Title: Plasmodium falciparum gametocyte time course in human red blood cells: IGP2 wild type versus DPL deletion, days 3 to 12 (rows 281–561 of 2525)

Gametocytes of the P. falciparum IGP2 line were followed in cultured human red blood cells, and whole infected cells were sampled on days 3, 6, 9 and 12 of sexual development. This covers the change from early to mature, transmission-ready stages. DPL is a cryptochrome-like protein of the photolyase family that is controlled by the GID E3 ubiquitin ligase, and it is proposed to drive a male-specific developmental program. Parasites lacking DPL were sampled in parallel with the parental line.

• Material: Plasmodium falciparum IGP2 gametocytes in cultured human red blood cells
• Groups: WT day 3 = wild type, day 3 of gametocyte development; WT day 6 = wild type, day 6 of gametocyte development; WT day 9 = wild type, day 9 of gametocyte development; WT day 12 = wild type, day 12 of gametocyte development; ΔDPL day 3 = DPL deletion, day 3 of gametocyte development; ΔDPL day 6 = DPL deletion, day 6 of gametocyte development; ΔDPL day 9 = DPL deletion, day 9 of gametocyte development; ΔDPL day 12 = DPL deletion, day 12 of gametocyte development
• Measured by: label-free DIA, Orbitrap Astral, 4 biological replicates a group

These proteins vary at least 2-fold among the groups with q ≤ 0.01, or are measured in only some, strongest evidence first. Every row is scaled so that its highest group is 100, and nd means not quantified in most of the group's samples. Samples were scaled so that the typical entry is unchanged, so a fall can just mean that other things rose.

gene,accession,name,WT day 3,WT day 6,WT day 9,WT day 12,ΔDPL day 3,ΔDPL day 6,ΔDPL day 9,ΔDPL day 12
PF3D7_0111800,B9ZSJ0,"Eukaryotic translation initiation factor 4E, putative",100,32,18,13,89,30,16,13
PF3D7_0603900,C6KSN7,Uncharacterized protein,25,56,100,74,18,17,18,13
PF3D7_0420500,C0H4B7,Tyrosine-protein phosphatase domain-containing protein,7,25,90,100,6,7,14,13
PF3D7_0530000,Q8I3G7,Uncharacterized protein,3,6,7,37,5,47,100,47
PF3D7_1435100,Q8ILB3,"Ribonuclease H2 subunit B, putative",13,13,19,100,11,6,5,10
PF3D7_1234400,Q8I578,"Microgamete surface protein MiGS, putative",18,67,100,92,14,30,36,36
PF3D7_0627000,C6KTA6,Uncharacterized protein,3,21,82,100,nd,nd,8,8
PF3D7_1022500,Q8I6U7,Citrate synthase,14,40,72,67,18,66,83,100
PF3D7_1127700,Q8II86,Uncharacterized protein,4,35,90,100,3,4,9,10
PF3D7_0508400,Q8I419,CFA20 domain-containing protein,4,22,68,100,17,8,11,14
PF3D7_1020600,Q8IJJ6,Uncharacterized protein,9,22,98,100,10,12,15,13
PF3D7_0401800,Q8I207,Plasmodium RESA N-terminal domain-containing protein,100,63,22,22,60,28,14,11
PF3D7_1226300,Q8I5F4,"Haloacid dehalogenase-like hydrolase, putative",15,50,74,80,15,51,75,100
GCbeta,Q8IDA0,Guanylate cyclase beta,15,25,69,58,21,47,100,78
PF3D7_0605300,C6KSQ1,Aurora kinase,12,28,73,100,13,21,41,35
SERA6,Q9TY96,Serine-repeat antigen protein 6,100,39,12,15,78,32,12,14
PF3D7_0306400,O97245,Glycerol-3-phosphate dehydrogenase,15,27,57,66,17,44,82,100
PF3D7_1468300,Q8IKF4,Leucine-rich repeat-containing protein 51,5,34,97,100,6,6,16,12
PF3D7_0203600,O96137,Uncharacterized protein,8,20,41,100,9,4,7,8
PF3D7_0521100,Q8I3Q1,Uncharacterized protein,10,46,100,81,8,10,13,18
PF3D7_0419600,Q76NN6,"Ran-specific GTPase-activating protein 1, putative",15,46,53,82,21,60,60,100
PF3D7_1477700,Q8IK58,Plasmodium RESA N-terminal domain-containing protein,100,29,20,15,87,26,16,15
PF3D7_0522900,Q8I3N4,"Zinc finger protein, putative",15,44,46,38,31,100,76,54
PF3D7_1247800,Q8I0V1,Dipeptidyl peptidase 1,12,40,51,86,19,46,64,100
PF3D7_0518700,Q8I3S3,mRNA-binding protein PUF1,15,38,75,82,19,59,100,81
PF3D7_0614900,C6KSZ0,Uncharacterized protein,15,22,59,71,21,42,93,100
PF3D7_1249400,Q8I4U0,Uncharacterized protein,16,47,100,80,11,42,79,81
PF3D7_0102200,Q8I0U6,Ring-infected erythrocyte surface antigen,70,32,15,23,100,42,34,54
PF3D7_0614300,C6KSY4,"Major facilitator superfamily-related transporter, putative",82,58,21,15,100,51,18,16
PF3D7_1116000,Q8IIK5,Rhoptry neck protein 4,77,31,15,22,100,41,24,32
PF3D7_1112600,Q8IIN7,"ATPase, putative",14,30,64,100,14,11,14,18
PF3D7_0411900,Q9U0H1,DNA polymerase,26,26,36,100,25,14,19,26
PF3D7_0532400,Q8I3F0,Lysine-rich membrane-associated PHISTb protein,100,52,24,22,89,40,17,15
PF3D7_1455000,Q8IKS9,protein-serine/threonine phosphatase,12,35,53,100,17,31,55,80
PF3D7_1452000,Q8IKV6,Rhoptry neck protein 2,75,29,12,19,100,42,22,29
PF3D7_1359500,C0H5J1,Uncharacterized protein,13,50,73,62,25,74,100,86
FEN1,Q7K734,Flap endonuclease 1,24,21,36,100,23,14,15,21
PF3D7_1401200,Q8IM76,Lipoprotein,100,42,14,12,88,31,9,8
PF3D7_0935800,Q8I2G2,Cytoadherence linked asexual protein 9,85,33,16,20,100,41,22,29
PF3D7_0219600,O96271,Replication factor C subunit 1,25,42,53,100,23,18,16,17
PF3D7_0721700,Q8IBN4,"Secreted ookinete protein, putative",16,29,66,82,17,35,65,100
PF3D7_0827700,Q8IBA9,"Magnesium transporter, putative",9,31,64,61,16,57,100,82
PF3D7_1312700,Q8IEJ5,Uncharacterized protein,100,44,17,14,82,30,10,10
PF3D7_1036300,Q8IJ45,Duffy binding-like merozoite surface protein 2,80,19,8,15,100,26,16,18
PF3D7_1310700,Q8IEK9,"RNA-binding protein, putative",98,29,7,20,100,26,10,23
IscU,Q8IKT4,Iron-sulfur cluster assembly protein IscU,14,42,87,85,13,42,82,100
PF3D7_1228100,Q8I5D7,Leucine-rich repeat protein,11,42,100,90,10,5,10,14
PF3D7_0407800,Q9U0K8,Protein CINCH,91,32,13,14,100,32,14,17
PLSCR,Q8IJH8,Phospholipid scramblase,16,31,62,76,20,45,77,100
MCA3,Q8ILT4,Metacaspase-3,53,100,40,17,73,76,28,17
PF3D7_0114100,B9ZSJ3,Pfmc-2TM Maurer's cleft two transmembrane protein,100,37,12,10,33,9,3,3
PF3D7_1143700,Q8IHS8,Uncharacterized protein,7,19,64,100,6,9,12,13
PF3D7_0407400,Q9U0L2,Uncharacterized protein,11,47,100,80,8,36,84,92
PF3D7_0402000,Q8I206,Plasmodium RESA N-terminal domain-containing protein,100,54,24,20,68,32,17,14
TMK,Q8I4S1,Thymidylate kinase,14,39,72,84,12,48,78,100
PF3D7_1416600,Q8ILS9,Uncharacterized protein,58,80,33,17,100,71,28,18
PF3D7_1471900,A0A144A5C9,Calpain catalytic domain-containing protein,11,31,90,100,15,15,20,19
PF3D7_1033200,Q8IJ76,Early transcribed membrane protein 10.2,100,40,23,17,91,34,19,17
PF3D7_1462500,Q8IKK9,CH-like domain-containing protein,4,27,72,100,7,6,10,10
PF3D7_1466200,Q8IKH4,Early gametocyte enriched phosphoprotein EGXP,100,47,23,18,92,35,20,17
PF3D7_1421300,Q8ILN7,Uncharacterized protein,12,43,75,100,9,13,24,25
PF3D7_1352600,C0H5I3,"Protein kinase, putative",9,30,100,90,9,32,62,61
PF3D7_1463300,Q8IKK3,DNA polymerase alpha subunit B,26,24,36,100,23,13,20,29
PF3D7_0523600,A0A5K1K8Q3,GINS subunit domain-containing protein,22,24,46,100,20,12,19,26
PF3D7_0728400.1,Q8IBH3,FAD assembly factor SdhE,18,42,100,75,12,37,89,84
PF3D7_0205600,O96151,Uncharacterized protein,25,27,55,100,26,17,24,28
PF3D7_0102500,Q8I2B4,Erythrocyte binding antigen-181,92,33,21,23,100,28,16,21
PF3D7_1141300,Q8IHV2,PH domain-containing protein,87,47,24,17,100,41,26,20
PF3D7_1251200,Q8I4S2,Coronin,95,34,18,20,100,29,13,19
PF3D7_0731500,Q8IBE8,Erythrocyte binding antigen-175,88,32,12,24,100,32,21,29
PF3D7_0828000,A0A5K1K8S0,Rhomboid-like protease,7,30,50,71,12,50,77,100
PF3D7_1338700,A0A5K1K8M0,Uncharacterized protein,17,23,63,68,17,46,100,88
PF3D7_0818700,C0H4V8,"DNA helicase, putative",13,18,26,100,12,16,20,28
PF3D7_1241700,Q8I512,"Replication factor C subunit 4, putative",29,40,55,100,24,18,17,23
PF3D7_1206500,Q8I5Y0,"Tat binding protein 1(TBP-1)-interacting protein, putative",15,29,58,73,17,42,100,83
PF3D7_1425600,Q8ILK7,"Zinc finger protein, putative",14,33,81,100,14,22,33,35
PF3D7_1440100,Q8IL69,Rad21/Rec8-like protein N-terminal domain-containing protein,47,35,54,100,36,12,12,16
PF3D7_1115900,Q8IIK6,Palmitoyltransferase,12,33,67,77,13,60,99,100
PF3D7_1140400,Q8IHW1,Uncharacterized protein,87,17,7,12,100,22,8,14
PF3D7_1216700,Q8I5P0,Perforin-like protein 2,18,76,100,94,18,58,58,62
PF3D7_0724500,Q8IBK7,Uncharacterized protein,8,38,76,100,nd,8,12,13
PF3D7_0613300,C6KSX6,Rhoptry protein ROP14,75,33,14,22,100,45,22,30
PF3D7_0823500,Q8IB69,"Inner membrane complex protein 1i, putative",90,66,31,14,100,54,25,14
UCHL3,Q8IKM8,Ubiquitin carboxyl-terminal hydrolase UCHL3,12,38,53,73,14,43,54,100
PF3D7_0911100,Q8I341,START domain-containing protein,18,52,100,91,24,64,96,83
PF3D7_0730900,Q8IBF2,EMP1-trafficking protein,97,46,22,18,100,37,24,20
tlp1,Q8IKL4,Thioredoxin-like protein,2,24,99,100,1,4,10,10
PF3D7_0513400,C0H4D6,"GTP-binding protein, putative",18,41,86,61,19,49,100,92
PF3D7_0418100,Q8I1Q6,"Protein SOC1, putative",13,23,40,100,14,17,22,30
PF3D7_1031000,Q7KQL2,Ookinete surface protein P25,14,36,48,74,15,39,59,100
PF3D7_0624300,C6KT79,CPW-WPC family protein,13,31,63,100,12,23,47,79
PF3D7_1415000,Q8ILU6,Uracil-DNA glycosylase,25,20,42,100,19,11,16,17
PF3D7_1325600,Q8IE63,Mitochondrial fission 1 protein,94,52,23,17,100,33,13,10
PF3D7_1463200,Q8IKK4,"Replication factor C subunit 3, putative",29,43,57,100,25,19,18,24
PF14_0366,Q7KQM1,DNA primase small subunit,27,26,35,100,26,15,21,32
PF3D7_1351700,A0A5K1K988,"Inner membrane complex protein 1f, putative",98,32,12,17,100,28,11,18
PF3D7_1038900,Q8IJ22,"Esterase, putative",18,38,100,97,19,49,92,96
PF3D7_0306300,Q9NLB2,Glutaredoxin-1,12,42,63,78,14,48,60,100
PF3D7_0218000,O96260,"Replication factor C subunit 2, putative",28,40,55,100,24,19,19,24
COQ4,Q8IIP1,"Ubiquinone biosynthesis protein COQ4 homolog, mitochondrial",19,44,100,72,21,53,91,80
PF3D7_1149200,Q8IHN1,Ring-infected erythrocyte surface antigen,74,33,16,27,100,41,29,47
PF3D7_0630300,C6KTD8,DNA-directed DNA polymerase,31,41,86,100,27,19,30,30
PF3D7_1006000,Q8IJY0,"IMP1-like protein, putative",12,32,57,68,16,39,72,100
PF3D7_1037200,A0A144A1X7,Uncharacterized protein,7,19,67,68,7,43,100,83
PF3D7_1214800,Q8I5Q8,Uncharacterized protein,7,41,84,74,11,90,100,98
PF3D7_1143100,Q8IHT5,"AP2 domain transcription factor AP2-O, putative",88,100,23,23,97,49,15,15
PF3D7_1032200,C6S3E0,Uncharacterized protein,4,14,73,69,3,28,100,75
PF3D7_0924600,Q8I2R1,Uncharacterized protein,58,100,30,19,99,84,27,22
PF3D7_1303900,C0H597,GINS subunit domain-containing protein,3,9,46,100,nd,3,5,7
GBP130,Q8I6U8,Glycophorin-binding protein 130,100,64,30,32,63,34,16,18
PF3D7_0612200,C6KSW6,Leucine-rich repeat protein,98,61,27,18,100,51,28,19
PF3D7_1477400,Q8IK61,Uncharacterized protein,100,26,20,9,87,21,10,7
PF3D7_0616600,C6KT07,Homologous recombination OB-fold protein OB-fold domain-containing protein,18,24,65,71,22,43,100,91
PF3D7_1201000,Q8I635,Plasmodium RESA N-terminal domain-containing protein,100,59,24,24,64,35,16,16
PF3D7_0220000,O96275,Circumsporozoite protein,79,37,19,24,100,53,42,40
PF3D7_0320800,O97285,RNA helicase,20,38,60,75,19,54,92,100
PF3D7_1431100,Q8ILF4,PhIL1 interacting protein PIP2,19,62,100,93,23,75,99,98
PF3D7_0706500,C0H4L6,Uncharacterized protein,94,74,32,21,100,62,26,19
PF3D7_1425400,Q8ILK9,"DEAD/DEAH box helicase, putative",96,44,19,16,100,28,12,12
PF3D7_0930200,C0H576,Leucine-rich repeat protein,7,33,70,100,9,11,15,18
PF3D7_1304100,Q8IES4,DNA ligase,19,23,27,100,18,15,14,19
PF3D7_0722200,Q8IBN1,Rhoptry-associated leucine zipper-like protein 1,75,32,11,24,100,36,16,30
PF3D7_1105300,Q8IIU9,Uncharacterized protein,98,40,21,23,100,38,18,24
PF3D7_0934700,Q8I2H1,"UBX domain-containing protein, putative",91,45,34,23,100,49,33,20
PF3D7_1324600,Q8IE71,Uncharacterized protein,20,57,100,84,23,74,99,86
PF3D7_1456500,Q8IKR4,SCD domain-containing protein,20,29,49,100,22,43,83,90
PF3D7_0503200,Q8I469,ATPase AAA-type core domain-containing protein,28,37,63,100,29,20,21,22
PF3D7_1474900,Q8IK89,"Trailer hitch homolog, putative",20,33,56,72,20,47,93,100
RhopH2,C0H571,High molecular weight rhoptry protein 2,90,42,20,26,100,44,23,33
PF3D7_0926300,C0H563,"Protein kinase, putative",21,23,51,100,17,12,18,22
PF3D7_1411000.2,A0A144A1B7,Uncharacterized protein,8,20,55,54,7,40,100,69
PF3D7_0612400,C0H4H4,Uncharacterized protein,16,60,100,66,15,52,75,69
PF3D7_1304000,C0H598,Condensin complex subunit 2,27,23,39,100,28,18,40,50
PF3D7_0812900,Q8IAW4,Uncharacterized protein,12,33,85,64,18,43,100,96
PF3D7_0614600,C6KSY7,Uncharacterized protein,13,36,81,100,10,30,60,62
PF3D7_0723200,Q8IBM1,DUF8019 domain-containing protein,5,17,47,76,8,36,94,100
RhopH3,Q8I395,High molecular weight rhoptry protein 3,96,44,20,25,100,44,23,30
PF3D7_0932900,Q8I2I7,Uncharacterized protein,8,54,100,84,6,13,19,18
PF3D7_0310300,C0H469,"Phosphoglycerate mutase, putative",21,24,58,68,20,47,100,97
PF3D7_0105700,Q8I284,Asparagine-rich antigen Pfa35-2,79,94,43,27,100,94,34,19
PF3D7_0501200,Q8I488,Parasite-infected erythrocyte surface protein,100,52,27,26,79,36,20,22
PF3D7_1234300,Q8I579,DNA polymerase II subunit 2,30,39,79,100,27,19,28,34
PF3D7_0313600,O77337,Uncharacterized protein,22,100,81,43,23,67,32,20
PF3D7_0111300,Q8I233,"P-loop containing nucleoside triphosphate hydrolase, putative",33,41,92,100,29,21,34,32
PF3D7_0414900,C0H4A5,Armadillo-domain containing rhoptry protein,89,33,15,17,100,35,16,19
P113,Q8ILP3,Surface protein P113,91,76,43,22,100,63,27,21
PF3D7_1227600,Q8I5E2,Uncharacterized protein,91,53,43,48,100,33,23,21
PF3D7_0202500,O96128,Early transcribed membrane protein 2,65,22,14,21,100,46,35,45
PF3D7_1433500,Q8ILC8,DNA topoisomerase 2,61,55,92,100,54,26,27,21
PF3D7_0510800,C0H4D3,"WD repeat-containing protein, putative",10,37,48,100,8,17,21,34
PF3D7_0617600,C6KT16,Stevor,100,45,17,11,97,33,16,11
PF3D7_0914700,Q8I305,"Major facilitator superfamily-related transporter, putative",85,63,29,21,100,59,24,23
PF3D7_0933200,C0H586,"Calcyclin-binding protein, putative",20,67,100,87,20,75,89,98
K2,Q8IKI3,Potassium channel K2,14,44,100,90,18,52,71,63
PF3D7_1467600,A0A144A2Q6,Uncharacterized protein,100,40,27,21,82,40,29,22
PF3D7_1140500,Q8IHW0,"Myosin K, putative",21,60,100,87,26,43,34,23
PF3D7_1212800,Q8I5S5,"Succinate dehydrogenase [ubiquinone] iron-sulfur subunit, mitochondrial",21,56,100,77,25,66,97,96
PF3D7_1436300,Q8ILA1,Translocon component PTEX150,100,53,36,23,99,45,31,21
PF3D7_0831400,C0H4Z7,Plasmodium RESA N-terminal domain-containing protein,100,54,21,20,73,32,15,14
CLAG3.1,O77310,Cytoadherence-linked asexual protein 3.1,100,55,22,29,90,42,20,29
PF3D7_0404700,Q8I1Y2,Dipeptidyl peptidase 1,72,28,12,18,100,39,15,23
PF3D7_1038300,A0A144A0B2,Leucine-rich repeat protein,13,72,81,100,7,16,16,16
PMX,Q8IAS0,Plasmepsin X,14,18,27,65,21,23,38,100
PF3D7_1233200.1,A0A144A0F7,Uncharacterized protein,98,100,43,38,89,49,20,19
PF3D7_1469400,Q8IKE3,"Nucleoside transporter 3, putative",90,35,18,14,100,37,20,19
PF3D7_1477300,Q8IK62,Uncharacterized protein,100,41,27,21,91,40,25,27
PF3D7_0704300,A0A143ZVW7,Uncharacterized protein,51,49,25,18,100,55,26,24
PF3D7_1221900,Q8I5J4,Uncharacterized protein,88,23,15,12,100,37,26,20
PF3D7_0424200,C0H496,Reticulocyte binding protein homologue 4,81,35,15,26,100,39,21,31
PF3D7_1215700,Q8I5Q0,Uncharacterized protein,18,44,70,100,14,13,14,14
PF3D7_0216900,O96248,Plasmodium RESA N-terminal domain-containing protein,15,61,77,100,11,16,16,15
PF3D7_0915000,Q8I302,NADH:ubiquinone reductase (non-electrogenic),22,46,77,73,29,69,92,100
PF3D7_1031300,Q8IJ92,DNA endonuclease activator Ctp1 C-terminal domain-containing protein,92,26,19,21,100,26,25,26
PF3D7_0708000,C0H4M2,"Cytoskeleton associated protein, putative",20,40,70,89,20,54,88,100
PF3D7_1357500,Q8IDD0,"DNA helicase, putative",33,42,93,100,29,22,28,27
PF3D7_0605000,C6KSP8,Large ribosomal subunit protein uL24c,22,54,100,62,19,51,76,67
PF3D7_1407700,Q8IM17,Uncharacterized protein,5,15,75,100,6,7,12,14
PF3D7_1007800,Q8IJW5,Uncharacterized protein,22,56,80,79,30,73,99,100
PF3D7_1469900,Q8IKD8,Protein MGET,16,59,58,100,11,16,15,17
PF3D7_0522100,Q8I3P2,Uncharacterized protein,79,100,54,26,78,49,31,22
PF3D7_1334500,Q8IDY3,MSP7-like protein,100,62,34,25,76,34,22,16
PF3D7_0805100,Q8IAP6,Uncharacterized protein,44,100,50,22,66,98,37,25
PF3D7_0820700,Q8I6S5,2-oxoglutarate dehydrogenase E1 component,22,48,83,76,23,64,94,100
PF3D7_1314800,Q8IEG7,"Ubiquitin-like protein, putative",12,41,67,100,9,11,16,15
PF3D7_0731600,Q8I6Z1,Acyl-CoA synthetase,100,62,28,28,74,42,20,22
PF3D7_1222600,Q8I5I9,AP2 domain transcription factor AP2-G,76,25,21,13,100,45,37,25
PF3D7_1349000,C0H5H8,Uncharacterized protein,9,18,46,71,10,32,70,100
PF3D7_1343800,C0H5G6,Chloroquine resistance marker protein,21,42,100,90,27,53,75,67
PF3D7_1414700,Q8ILU9,ubiquitinyl hydrolase 1,18,16,63,64,18,27,100,76
PF3D7_1302500,Q8IET9,Helicase ATP-binding domain-containing protein,77,100,46,33,83,68,29,22
PF3D7_0709900,Q8IBZ1,Uncharacterized protein,16,40,71,66,20,59,100,93
PF3D7_1426400,C6S3I2,MORN repeat-containing protein 5,5,17,92,100,nd,2,5,10
PF3D7_1304500,Q8IES0,"Small heat shock protein, putative",24,72,79,94,21,59,78,100
PF3D7_1248400,Q8I4V0,Uncharacterized protein,100,61,35,22,88,67,30,24
PF3D7_1461400,Q8IKL8,"MORN repeat protein, putative",99,50,24,25,100,39,20,23
PF3D7_1207000,Q8I5X5,Uncharacterized protein,86,66,100,96,81,30,26,23
PF3D7_0904800,Q8I3A1,"Replication protein A1, small",21,27,56,100,23,23,23,30
PF3D7_0404200,Q8I1Y7,Uncharacterized protein,18,50,100,67,17,57,79,64
PF3D7_0613900,C6KSY1,"Myosin E, putative",82,31,11,17,100,31,15,20
PF3D7_0321500,O97289,"Peptidase, putative",100,39,14,13,77,35,14,12
PF3D7_1005300,Q8IJY6,Uncharacterized protein,10,32,57,100,15,33,56,65
PF3D7_0916000,Q8I2Z2,"Major facilitator superfamily domain-containing protein, putative",62,100,41,22,89,92,35,24
PF3D7_1133900,Q8II26,Uncharacterized protein,100,51,28,21,93,52,27,24
PF3D7_1405600,Q8IM38,"Ribonucleoside-diphosphate reductase small chain, putative",23,64,86,100,20,53,54,70
PF3D7_0300900,O97329,Stevor-like,100,50,17,19,74,28,12,10
PF3D7_1412200,Q8ILX2,MORN repeat protein,12,36,91,100,11,9,15,17
PF3D7_0315700,O97272,Uncharacterized protein,10,23,66,63,15,49,100,80
PF3D7_0320400,O97283,Oocyst capsule protein Cap380,28,100,92,64,19,58,34,60
PF3D7_1413200,Q8ILW2,Sperm-specific protein Don juan,19,66,73,100,15,47,46,52
PF3D7_1430800,Q8ILF6,PhIL1 interacting protein PIP3,16,56,100,80,21,62,88,65
PF3D7_1124200,A0A143ZYU5,"Thioredoxin-like protein, putative",15,30,34,100,11,17,18,22
PF3D7_1012500,Q8IJS0,"Phosphoglucomutase, putative",14,31,41,71,15,37,56,100
PF3D7_1028700,Q8IJB7,Merozoite TRAP-like protein,20,37,63,100,21,54,75,98
PF3D7_1117800,Q8IIJ0,DNA mismatch repair protein MLH,29,27,48,100,30,17,22,26
PF3D7_1403800,Q8IM56,"Nuclear formin-like protein MISFIT, putative",23,56,63,100,25,41,52,60
PF3D7_1350000,A0A5K1K9A3,Uncharacterized protein,12,42,66,77,18,64,94,100
PF3D7_1035700,Q8IJ52,Duffy binding-like merozoite surface protein,100,34,14,36,92,37,19,35
PF3D7_0523500,C0H4G0,"Dynein light chain Tctex-type, putative",4,22,95,100,nd,4,6,8
PF3D7_0824200,C0H4X4,Uncharacterized protein,34,45,88,100,31,24,33,33
PF3D7_1476800,Q8IK68,"Lysophospholipase, putative",17,41,69,100,21,54,70,89
PF3D7_1306500,C0H5A3,"MORN repeat protein, putative",24,73,100,68,29,75,73,53
PF3D7_0934200,Q8I2H6,Uncharacterized protein,22,48,100,79,18,39,82,88
PF3D7_0803200,Q8IAN2,"Filament assembling protein, putative",24,34,76,57,34,46,100,78
PF3D7_1326700,C0H5E0,Uncharacterized protein,91,58,26,31,100,41,24,27
PF3D7_1139300,Q8IHX2,"AP2 domain transcription factor, putative",91,93,53,56,100,46,25,24
PF3D7_0504000,Q8I461,Cation transporting P-ATPase,100,50,32,21,94,53,35,24
PIMMS43,C6KT40,Ookinete surface protein PIMMS43,29,81,100,75,20,49,50,91
PFD0985w,Q8I1N6,AP2/ERF domain-containing protein PFD0985w,79,29,15,20,100,39,26,28
PF3D7_1308100,Q8IEN4,"CCAAT-binding transcription factor, putative",23,27,59,100,21,15,23,33
PF3D7_1035300,Q8IJ56,Glutamate-rich protein GLURP,95,48,22,28,100,51,25,23
PF3D7_1446300,Q8IL10,Uncharacterized protein,100,45,27,20,92,33,17,20
PF3D7_0607100,C6KSR9,"MYND-type zinc finger protein, putative",10,48,90,100,7,13,15,16
PF3D7_0917000,Q8I2Y3,Merozoite organizing protein,29,24,42,100,30,19,45,49
PF3D7_1252100,Q8I4R5,Rhoptry neck protein 3,85,49,29,25,100,55,30,32
PDEalpha,Q8I5V4,"cGMP-specific 3',5'-cyclic phosphodiesterase alpha",25,84,100,77,25,63,52,41
PF3D7_1015800,Q8IJN8,"Ribonucleoside-diphosphate reductase small chain, putative",23,65,87,100,21,59,54,72
PF3D7_1132300,Q8II42,CST complex subunit STN1,22,28,68,100,23,21,24,24
PF3D7_1359200,Q8IDB5,"High mobility group protein B4, putative",28,34,69,100,24,18,27,33
PF3D7_1408400,Q8IM12,"FANCJ-like helicase, putative",67,67,97,100,63,33,24,26
PF3D7_1472500,Q8IKB3,Uncharacterized protein,14,40,100,81,17,42,79,67
PF3D7_0805700,C0H4R8,non-specific serine/threonine protein kinase,77,63,24,17,100,44,26,21
PF3D7_0525000,Q8I3L5,"Zinc finger protein, putative",100,36,18,13,90,23,18,14
RH2a,Q8IDX6,Reticulocyte-binding protein homolog 2a,88,51,18,35,100,47,20,34
PF3D7_0913800,Q8I314,Uncharacterized protein,6,19,59,81,9,23,100,97
PF3D7_1344100,C0H5G9,Oxidation resistance protein 1,23,44,58,75,26,51,64,100
PF3D7_1005200,C6S3C1,Uncharacterized protein,4,10,32,48,nd,16,49,100
APE1,O97240,DNA-(apurinic or apyrimidinic site) endonuclease,66,37,61,100,63,24,28,32
PF3D7_0927500,C0H568,"Dynein light chain, putative",2,22,60,100,nd,2,7,10
PF3D7_0114500,Q8I2D5,Uncharacterized protein,100,33,10,8,49,13,3,nd
PF3D7_0109000,Q8I253,Photosensitized INA-labeled protein PHIL1,16,48,100,85,18,64,96,92
PF3D7_1339600,A0A5K1K8W6,Uncharacterized protein,23,50,84,69,26,74,100,96
PF3D7_0318700,Q9NDU5,Trophozoite stage antigen,100,35,11,19,94,31,11,14
PF3D7_1301600,Q76NM5,Erythrocyte binding antigen-140,95,37,15,31,100,41,29,41
PF3D7_0719400,Q8IBQ8,Uncharacterized protein,87,58,37,25,100,65,38,31
PF3D7_0718100,Q8IBR9,Exported serine/threonine protein kinase,93,56,42,62,100,32,23,26
PF3D7_1021600,Q8IJI7,"Deoxyribose-phosphate aldolase, putative",38,76,80,100,25,67,70,93
PF3D7_1112700,Q8IIN6,Uncharacterized protein,20,45,85,100,17,17,24,23
PF3D7_1246900,Q8I4W3,RAC-beta serine/threonine protein kinase,19,31,70,67,25,48,100,87
PF3D7_1329500,A0A5K1K8J1,Uncharacterized protein,84,66,26,26,100,70,40,35
PF3D7_0718800,C0H4N6,Uncharacterized protein,12,13,69,29,16,26,100,40
PF3D7_1315300,Q8IEG2,Uncharacterized protein,95,50,23,18,100,41,22,18
PF3D7_1354000,Q8IDG1,Uncharacterized protein,11,24,58,63,9,51,100,93
PF3D7_1367200,C0H5L0,"CLAMP domain-containing protein, putative",10,26,67,100,12,9,12,17
PF3D7_1366400,A0A5K1K9G4,Rhoptry protein RHOP148,28,22,32,79,27,34,66,100
PF3D7_1111100,Q8IIQ1,"Replication factor C subunit 5, putative",39,47,65,100,34,24,22,26
PF3D7_1206400,Q8I5Y1,"Rhodanese like protein, putative",16,19,51,71,16,27,75,100
PF3D7_0615400,C6KSZ5,"Ribonuclease, putative",100,41,37,25,79,45,36,28
PF3D7_1429900,Q8ILG5,DNA 3'-5' helicase,99,57,100,88,97,24,21,18
NT1,Q8IDM6,Nucleoside transporter 1,100,52,24,19,96,53,22,22
PF3D7_1334800,Q8IDY0,MSP7-like protein,100,49,18,19,84,36,9,11
PF3D7_1403000,Q8IM61,Uncharacterized protein,24,32,81,100,27,13,18,22
PF3D7_1326200,Q8IE58,Uncharacterized protein,7,26,87,100,nd,nd,11,13
PF3D7_1357600,C0H5I6,Uncharacterized protein,22,40,100,78,19,45,100,96
PF3D7_1236900,Q8I554,Uncharacterized protein,14,43,57,71,12,47,61,100
PF3D7_1243900,Q8I4Z1,C2 domain-containing protein,24,55,92,78,33,71,100,93
PF3D7_1236400,Q8I559,Uncharacterized protein,100,48,27,18,95,45,24,20
PF3D7_1211300,Q8I5T7,DNA helicase,25,30,71,73,29,50,100,87
PF3D7_1317400,A0A5K1K928,"Zinc finger protein, putative",100,42,17,22,85,30,18,21
PF3D7_0616200,C6KT03,Kinetochore protein NDC80,97,60,56,57,100,39,29,27
PF3D7_0930900,C0H578,"NifU-like protein, putative",23,62,100,96,20,58,78,85
PF3D7_1371900,C0H5M6,Uncharacterized protein,100,38,13,22,69,17,8,20